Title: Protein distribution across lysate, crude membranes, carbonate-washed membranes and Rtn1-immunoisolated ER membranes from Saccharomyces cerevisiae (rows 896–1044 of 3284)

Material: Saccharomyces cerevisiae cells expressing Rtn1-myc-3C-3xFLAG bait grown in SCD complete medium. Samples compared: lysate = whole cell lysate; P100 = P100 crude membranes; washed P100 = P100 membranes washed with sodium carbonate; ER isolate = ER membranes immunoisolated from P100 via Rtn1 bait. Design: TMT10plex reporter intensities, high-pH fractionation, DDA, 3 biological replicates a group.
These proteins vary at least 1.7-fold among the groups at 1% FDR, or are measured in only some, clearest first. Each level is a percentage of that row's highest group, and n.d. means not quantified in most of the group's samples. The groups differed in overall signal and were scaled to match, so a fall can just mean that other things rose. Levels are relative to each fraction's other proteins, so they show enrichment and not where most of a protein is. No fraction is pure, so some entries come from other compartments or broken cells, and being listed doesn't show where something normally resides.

Respiratory growth induced protein 1 (RGI1) [P40043]: lysate = 55, P100 = 100, washed P100 = 10, ER isolate = 2; Large ribosomal subunit protein eL27A (RPL27A) [P0C2H6]: lysate = 28, P100 = 63, washed P100 = 100, ER isolate = 18; Glyceraldehyde-3-phosphate dehydrogenase 2 (TDH2) [P00358]: lysate = 100, P100 = 14, washed P100 = 2, ER isolate = 4; Protein ECM7 (ECM7) [Q06200]: lysate = 13, P100 = 25, washed P100 = 54, ER isolate = 100; Transketolase 1 (TKL1) [P23254]: lysate = 100, P100 = 22, washed P100 = 15, ER isolate = 20; Vacuolar amino acid transporter 5 (AVT5) [P38176]: lysate = 14, P100 = 47, washed P100 = 100, ER isolate = 69; Calcium channel YVC1 (YVC1) [Q12324]: lysate = 13, P100 = 45, washed P100 = 100, ER isolate = 76; Small ribosomal subunit protein eS10B (RPS10B) [P46784]: lysate = 69, P100 = 100, washed P100 = 12, ER isolate = 15; t-SNARE affecting a late Golgi compartment protein 1 (TLG1) [Q03322]: lysate = 13, P100 = 40, washed P100 = 100, ER isolate = 30; Anaphase-promoting complex subunit CDC23 (CDC23) [P16522]: lysate = 40, P100 = 62, washed P100 = 100, ER isolate = 15; Protein MAK11 (MAK11) [P20484]: lysate = 46, P100 = 100, washed P100 = 14, ER isolate = 86; Sedoheptulose 1,7-bisphosphatase (SHB17) [P36136]: lysate = 100, P100 = 13, washed P100 = 11, ER isolate = 15; Flavin carrier protein 2 (FLC2) [P39719]: lysate = 17, P100 = 41, washed P100 = 100, ER isolate = 94; tRNA (guanine(26)-N(2))-dimethyltransferase, mitochondrial (TRM1) [P15565]: lysate = 16, P100 = 17, washed P100 = 23, ER isolate = 100; V-type proton ATPase catalytic subunit A (VMA1) [P17255]: lysate = 100, P100 = 49, washed P100 = 14, ER isolate = 18; Vacuolar membrane protease (PFF1) [P38244]: lysate = 17, P100 = 46, washed P100 = 100, ER isolate = 65; Mitochondrial intermembrane space cysteine motif-containing protein MIX23 (MIX23) [P38162]: lysate = 100, P100 = 19, washed P100 = 9, ER isolate = 20; Cell wall assembly regulator SMI1 (SMI1) [P32566]: lysate = 82, P100 = 100, washed P100 = 29, ER isolate = 13; Aminomethyltransferase, mitochondrial (GCV1) [P48015]: lysate = 100, P100 = 20, washed P100 = 8, ER isolate = 22; Phosphoribosylaminoimidazole-succinocarboxamide synthase (ADE1) [P27616]: lysate = 100, P100 = 20, washed P100 = 16, ER isolate = 14; Uncharacterized protein RSN1 (RSN1) [Q03516]: lysate = 16, P100 = 36, washed P100 = 80, ER isolate = 100; GTP-binding protein YPT10 (YPT10) [P38146]: lysate = 17, P100 = 26, washed P100 = 58, ER isolate = 100; Uncharacterized protein YOL098C (YOL098C) [Q12496]: lysate = 100, P100 = 15, washed P100 = 15, ER isolate = 19.
Malate dehydrogenase, mitochondrial (MDH1) [P17505]: lysate = 100, P100 = 27, washed P100 = 8, ER isolate = 5; Uncharacterized protein YHR097C (YHR097C) [P38809]: lysate = 30, P100 = 56, washed P100 = 16, ER isolate = 100; Succinate--CoA ligase [ADP-forming] subunit alpha, mitochondrial (LSC1) [P53598]: lysate = 100, P100 = 28, washed P100 = 17, ER isolate = 12; Synaptobrevin homolog 2 (SNC2) [P33328]: lysate = 12, P100 = 41, washed P100 = 100, ER isolate = 48; Chorismate mutase (ARO7) [P32178]: lysate = 100, P100 = 13, washed P100 = 13, ER isolate = 6; Protein MAM3 (MAM3) [Q12296]: lysate = 16, P100 = 42, washed P100 = 82, ER isolate = 100; Protein RCR1 (RCR1) [P38212]: lysate = 15, P100 = 37, washed P100 = 100, ER isolate = 78; Nucleoside transporter FUN26 (FUN26) [P31381]: lysate = 16, P100 = 46, washed P100 = 100, ER isolate = 77; Protein OPY2 (OPY2) [Q06810]: lysate = 17, P100 = 40, washed P100 = 83, ER isolate = 100; Peroxisomal adenine nucleotide transporter 1 (ANT1) [Q06497]: lysate = 13, P100 = 37, washed P100 = 85, ER isolate = 100; Nucleolar protein NET1 (NET1) [P47035]: lysate = 17, P100 = 41, washed P100 = 23, ER isolate = 100; UTP--glucose-1-phosphate uridylyltransferase (UGP1) [P32861]: lysate = 100, P100 = 85, washed P100 = 8, ER isolate = 18; Putative proline--tRNA ligase YHR020W (YHR020W) [P38708]: lysate = 100, P100 = 16, washed P100 = 11, ER isolate = 6; Nicotinate-nucleotide pyrophosphorylase [carboxylating] (BNA6) [P43619]: lysate = 100, P100 = 18, washed P100 = 11, ER isolate = 20; Synaptobrevin homolog 1 (SNC1) [P31109]: lysate = 13, P100 = 38, washed P100 = 100, ER isolate = 40; Phosphomevalonate kinase (ERG8) [P24521]: lysate = 100, P100 = 15, washed P100 = 13, ER isolate = 15; Probable metalloreductase AIM14 (AIM14) [P53109]: lysate = 12, P100 = 42, washed P100 = 100, ER isolate = 89; Ras-related protein SEC4 (SEC4) [P07560]: lysate = 15, P100 = 27, washed P100 = 53, ER isolate = 100; NADP-dependent 3-hydroxy acid dehydrogenase (YMR226C) [Q05016]: lysate = 100, P100 = 13, washed P100 = 11, ER isolate = 5; Spermine synthase SPE4 (SPE4) [Q12455]: lysate = 100, P100 = 13, washed P100 = 4, ER isolate = 13; Sulfate permease 2 (SUL2) [Q12325]: lysate = 17, P100 = 31, washed P100 = 65, ER isolate = 100; Heat shock protein homolog SSE2 (SSE2) [P32590]: lysate = 100, P100 = 63, washed P100 = 14, ER isolate = 16; Superoxide dismutase [Cu-Zn] (SOD1) [P00445]: lysate = 100, P100 = 11, washed P100 = 9, ER isolate = 9.
Phosphoglycerate mutase 2 (GPM2) [Q12008]: lysate = 100, P100 = 18, washed P100 = 10, ER isolate = 43; Nascent polypeptide-associated complex subunit alpha (EGD2) [P38879]: lysate = 52, P100 = 100, washed P100 = 6, ER isolate = 19; S-(hydroxymethyl)glutathione dehydrogenase (SFA1) [P32771]: lysate = 100, P100 = 20, washed P100 = 11, ER isolate = 19; Deoxycytidylate deaminase (DCD1) [P06773]: lysate = 48, P100 = 100, washed P100 = 54, ER isolate = 3; Uncharacterized membrane protein YCR061W (YCR061W) [P25639]: lysate = 14, P100 = 43, washed P100 = 100, ER isolate = 53; mRNA stability protein IGO2 (IGO2) [Q9P305]: lysate = 100, P100 = 56, washed P100 = 4, ER isolate = 6; Probable intramembrane protease YKL100C (YKL100C) [P34248]: lysate = 17, P100 = 30, washed P100 = 68, ER isolate = 100; Protein AST2 (AST2) [P39945]: lysate = 24, P100 = 55, washed P100 = 14, ER isolate = 100; Protein transport protein SFT1 (SFT1) [P43682]: lysate = 12, P100 = 41, washed P100 = 100, ER isolate = 80; Ketol-acid reductoisomerase, mitochondrial (ILV5) [P06168]: lysate = 100, P100 = 32, washed P100 = 11, ER isolate = 11; Probable alcohol acetyltransferase (IMO32) [P53219]: lysate = 100, P100 = 82, washed P100 = 18, ER isolate = 13; MYG1 protein YER156C (YER156C) [P40093]: lysate = 100, P100 = 27, washed P100 = 22, ER isolate = 13; FK506-binding protein 4 (FPR4) [Q06205]: lysate = 28, P100 = 33, washed P100 = 17, ER isolate = 100; Phosphate metabolism protein 7 (PHM7) [Q12252]: lysate = 13, P100 = 34, washed P100 = 64, ER isolate = 100; Monothiol glutaredoxin-6 (GRX6) [Q12438]: lysate = 17, P100 = 40, washed P100 = 100, ER isolate = 66; Bud neck protein 5 (BNI5) [P53890]: lysate = 100, P100 = 81, washed P100 = 16, ER isolate = 35; Protein ZEO1 (ZEO1) [Q08245]: lysate = 100, P100 = 53, washed P100 = 8, ER isolate = 33; CCR4-associated factor 16 (CAF16) [P43569]: lysate = 100, P100 = 17, washed P100 = 16, ER isolate = 15; GPI transamidase component GAB1 (GAB1) [P41733]: lysate = 13, P100 = 22, washed P100 = 23, ER isolate = 100; Protein TMA108 (TMA108) [P40462]: lysate = 44, P100 = 100, washed P100 = 40, ER isolate = 14; Uncharacterized protein YML020W (YML020W) [Q03722]: lysate = 17, P100 = 34, washed P100 = 61, ER isolate = 100; Large ribosomal subunit protein uL22m (MRPL22) [P53881]: lysate = 32, P100 = 63, washed P100 = 100, ER isolate = 16; NPC intracellular sterol transporter 1-related protein 1 (NCR1) [Q12200]: lysate = 16, P100 = 32, washed P100 = 70, ER isolate = 100.
Small ribosomal subunit protein uS15 (RPS13) [P05756]: lysate = 31, P100 = 53, washed P100 = 100, ER isolate = 7; Serine hydroxymethyltransferase, cytosolic (SHM2) [P37291]: lysate = 100, P100 = 93, washed P100 = 10, ER isolate = 22; Isoleucine--tRNA ligase, cytoplasmic (ILS1) [P09436]: lysate = 100, P100 = 16, washed P100 = 12, ER isolate = 14; Deoxyhypusine synthase (DYS1) [P38791]: lysate = 100, P100 = 13, washed P100 = 9, ER isolate = 5; Small ribosomal subunit protein uS17A (RPS11A) [P0CX47]: lysate = 27, P100 = 48, washed P100 = 100, ER isolate = 17; GTP-binding protein YPT6 (YPT6) [Q99260]: lysate = 15, P100 = 28, washed P100 = 61, ER isolate = 100; Small ribosomal subunit protein uS12A (RPS23A) [P0CX29]: lysate = 30, P100 = 55, washed P100 = 100, ER isolate = 14; Verprolin (VRP1) [P37370]: lysate = 48, P100 = 70, washed P100 = 9, ER isolate = 100; Vacuolar amino acid transporter 3 (AVT3) [P36062]: lysate = 16, P100 = 37, washed P100 = 77, ER isolate = 100; Cytosine deaminase (FCY1) [Q12178]: lysate = 100, P100 = 15, washed P100 = 15, ER isolate = 16; 60S ribosome subunit biogenesis protein NOP8 (NOP8) [Q08287]: lysate = 20, P100 = 39, washed P100 = 45, ER isolate = 100; Orotate phosphoribosyltransferase 1 (URA5) [P13298]: lysate = 100, P100 = 12, washed P100 = 3, ER isolate = 8; t-SNARE affecting a late Golgi compartment protein 2 (TLG2) [Q08144]: lysate = 18, P100 = 50, washed P100 = 100, ER isolate = 39; CTD kinase subunit alpha (CTK1) [Q03957]: lysate = 51, P100 = 100, washed P100 = 77, ER isolate = 15; Broad-range acid phosphatase DET1 (DET1) [Q99288]: lysate = 100, P100 = 59, washed P100 = 8, ER isolate = 17; Vacuolar basic amino acid transporter VSB1 (VSB1) [P53273]: lysate = 18, P100 = 47, washed P100 = 100, ER isolate = 92; Metal resistance protein YCF1 (YCF1) [P39109]: lysate = 16, P100 = 47, washed P100 = 100, ER isolate = 59; Signal recognition particle subunit SEC65 (SEC65) [P29478]: lysate = 100, P100 = 70, washed P100 = 14, ER isolate = 9; Fluoride export protein 1 (FEX1) [Q08913]: lysate = 14, P100 = 31, washed P100 = 75, ER isolate = 100; Very long-chain fatty acid transport protein (FAT1) [P38225]: lysate = 15, P100 = 15, washed P100 = 33, ER isolate = 100; Sterol 3-beta-glucosyltransferase (ATG26) [Q06321]: lysate = 18, P100 = 35, washed P100 = 27, ER isolate = 100; Tafazzin (TAZ1) [Q06510]: lysate = 12, P100 = 15, washed P100 = 31, ER isolate = 100; Hydroxymethylglutaryl-CoA synthase (ERG13) [P54839]: lysate = 100, P100 = 9, washed P100 = 10, ER isolate = 6.
Tropomyosin-2 (TPM2) [P40414]: lysate = 100, P100 = 8, washed P100 = 7, ER isolate = 5; rRNA biogenesis protein RRP36 (RRP36) [Q12481]: lysate = 26, P100 = 47, washed P100 = 16, ER isolate = 100; Protein FMP42 (FMP42) [Q04991]: lysate = 17, P100 = 48, washed P100 = 100, ER isolate = 73; Calcium permeable stress-gated cation channel 1 (CSC1) [Q06538]: lysate = 17, P100 = 48, washed P100 = 100, ER isolate = 86; Iron transport multicopper oxidase FET3 (FET3) [P38993]: lysate = 14, P100 = 25, washed P100 = 55, ER isolate = 100; Acetylornithine aminotransferase, mitochondrial (ARG8) [P18544]: lysate = 100, P100 = 13, washed P100 = 4, ER isolate = 3; LSM1-LSM7 complex subunit LSM1 (LSM1) [P47017]: lysate = 100, P100 = 68, washed P100 = 12, ER isolate = 11; Zinc-regulated transporter 1 (ZRT1) [P32804]: lysate = 12, P100 = 23, washed P100 = 56, ER isolate = 100; Vacuolar transporter chaperone complex subunit 2 (VTC2) [P43585]: lysate = 17, P100 = 42, washed P100 = 100, ER isolate = 74; Spindle pole component BBP1 (BBP1) [Q12365]: lysate = 19, P100 = 26, washed P100 = 47, ER isolate = 100; Uncharacterized protein YMR074C (YMR074C) [Q04773]: lysate = 100, P100 = 16, washed P100 = 15, ER isolate = 17; Adenosine 5'-monophosphoramidase HNT1 (HNT1) [Q04344]: lysate = 100, P100 = 21, washed P100 = 14, ER isolate = 9; J protein JJJ1 (JJJ1) [P53863]: lysate = 16, P100 = 35, washed P100 = 41, ER isolate = 100; Isocitrate dehydrogenase [NADP], mitochondrial (IDP1) [P21954]: lysate = 100, P100 = 90, washed P100 = 16, ER isolate = 24; ARS-binding factor 2, mitochondrial (ABF2) [Q02486]: lysate = 100, P100 = 34, washed P100 = 8, ER isolate = 4; Uncharacterized protein TRE1 (TRE1) [Q08919]: lysate = 17, P100 = 39, washed P100 = 82, ER isolate = 100; Monothiol glutaredoxin-3 (GRX3) [Q03835]: lysate = 100, P100 = 24, washed P100 = 12, ER isolate = 21; Glycerol-1-phosphate phosphohydrolase 1 (GPP1) [P41277]: lysate = 100, P100 = 16, washed P100 = 12, ER isolate = 9; Ribosome assembly protein 3 (RSA3) [Q05942]: lysate = 30, P100 = 44, washed P100 = 20, ER isolate = 100; Protein HBT1 (HBT1) [Q07653]: lysate = 28, P100 = 48, washed P100 = 14, ER isolate = 100; Putative zinc metalloproteinase YIL108W (YIL108W) [P40483]: lysate = 18, P100 = 39, washed P100 = 70, ER isolate = 100; Polyamine transporter 3 (TPO3) [Q06451]: lysate = 17, P100 = 40, washed P100 = 86, ER isolate = 100; Isopentenyl-diphosphate delta-isomerase (IDI1) [P15496]: lysate = 100, P100 = 13, washed P100 = 12, ER isolate = 38.
Probable ERAD-associated E3 ubiquitin-protein ligase ASI1 (ASI3) [P53983]: lysate = 14, P100 = 26, washed P100 = 65, ER isolate = 100; RNA polymerase II degradation factor 1 (DEF1) [P35732]: lysate = 52, P100 = 100, washed P100 = 6, ER isolate = 30; Bud site selection protein RAX2 (RAX2) [Q12465]: lysate = 18, P100 = 22, washed P100 = 46, ER isolate = 100; Cap-associated protein CAF20 (CAF20) [P12962]: lysate = 100, P100 = 79, washed P100 = 14, ER isolate = 15; AN1-type zinc finger protein TMC1 (TMC1) [Q08422]: lysate = 68, P100 = 100, washed P100 = 14, ER isolate = 73; Mannosyltransferase regulator 4 (MNN4) [P36044]: lysate = 18, P100 = 44, washed P100 = 100, ER isolate = 57; GTP-binding protein YPT1 (YPT1) [P01123]: lysate = 18, P100 = 30, washed P100 = 63, ER isolate = 100; Alcohol O-acetyltransferase 2 (ATF2) [P53296]: lysate = 15, P100 = 22, washed P100 = 19, ER isolate = 100; Proteasome subunit alpha type-5 (PUP2) [P32379]: lysate = 100, P100 = 30, washed P100 = 17, ER isolate = 8; Monothiol glutaredoxin-7 (GRX7) [P38068]: lysate = 17, P100 = 44, washed P100 = 100, ER isolate = 74; Co-chaperone protein SBA1 (SBA1) [P28707]: lysate = 100, P100 = 16, washed P100 = 12, ER isolate = 4; DNA-directed RNA polymerase III subunit RPC4 (RPC53) [P25441]: lysate = 100, P100 = 69, washed P100 = 12, ER isolate = 38; Vacuolar transporter chaperone complex subunit 4 (VTC4) [P47075]: lysate = 14, P100 = 40, washed P100 = 100, ER isolate = 59; Tyrosine-protein phosphatase CDC14 (CDC14) [Q00684]: lysate = 19, P100 = 49, washed P100 = 30, ER isolate = 100; D-arabinono-1,4-lactone oxidase (ALO1) [P54783]: lysate = 21, P100 = 31, washed P100 = 63, ER isolate = 100; Cytochrome c oxidase assembly factor 6 (COA6) [Q3E846]: lysate = 72, P100 = 100, washed P100 = 6, ER isolate = 5; Glycine cleavage system H protein, mitochondrial (GCV3) [P39726]: lysate = 100, P100 = 17, washed P100 = 10, ER isolate = 6; Import motor subunit, mitochondrial (SSC1) [P0CS90]: lysate = 100, P100 = 33, washed P100 = 20, ER isolate = 16; Large ribosomal subunit protein eL37B (RPL37B) [P51402]: lysate = 24, P100 = 64, washed P100 = 100, ER isolate = 20; Nuclear migration protein NUM1 (NUM1) [Q00402]: lysate = 19, P100 = 26, washed P100 = 39, ER isolate = 100; Probable mannosyltransferase KTR3 (KTR3) [P38130]: lysate = 20, P100 = 45, washed P100 = 100, ER isolate = 78; Cell division control protein 1 (CDC1) [P40986]: lysate = 19, P100 = 44, washed P100 = 100, ER isolate = 56; Oxysterol-binding protein homolog 4 (KES1) [P35844]: lysate = 72, P100 = 100, washed P100 = 8, ER isolate = 31.
Vacuolar protein sorting-associated protein 21 (VPS21) [P36017]: lysate = 18, P100 = 31, washed P100 = 61, ER isolate = 100; Golgi apparatus membrane protein TVP23 (TVP23) [P38962]: lysate = 15, P100 = 56, washed P100 = 100, ER isolate = 49; 1,3-beta-glucanosyltransferase GAS1 (GAS1) [P22146]: lysate = 19, P100 = 34, washed P100 = 77, ER isolate = 100; Uncharacterized membrane protein YJR124C (YJR124C) [P47159]: lysate = 14, P100 = 41, washed P100 = 100, ER isolate = 53; Peroxisomal membrane protein PEX25 (PEX25) [Q02969]: lysate = 16, P100 = 41, washed P100 = 86, ER isolate = 100; Probable zinc transporter MSC2 (MSC2) [Q03455]: lysate = 12, P100 = 17, washed P100 = 25, ER isolate = 100; Valine/tyrosine/tryptophan amino-acid permease 1 (TAT1) [P38085]: lysate = 16, P100 = 32, washed P100 = 64, ER isolate = 100; Ubiquitin-activating enzyme E1-like (UBA2) [P52488]: lysate = 100, P100 = 21, washed P100 = 18, ER isolate = 18; CTP synthase 2 (URA8) [P38627]: lysate = 100, P100 = 35, washed P100 = 30, ER isolate = 20; Sulfite reductase [NADPH] subunit beta (MET5) [P47169]: lysate = 100, P100 = 18, washed P100 = 16, ER isolate = 16; Putative carboxymethylenebutenolidase (YDL086W) [Q07505]: lysate = 100, P100 = 17, washed P100 = 23, ER isolate = 30.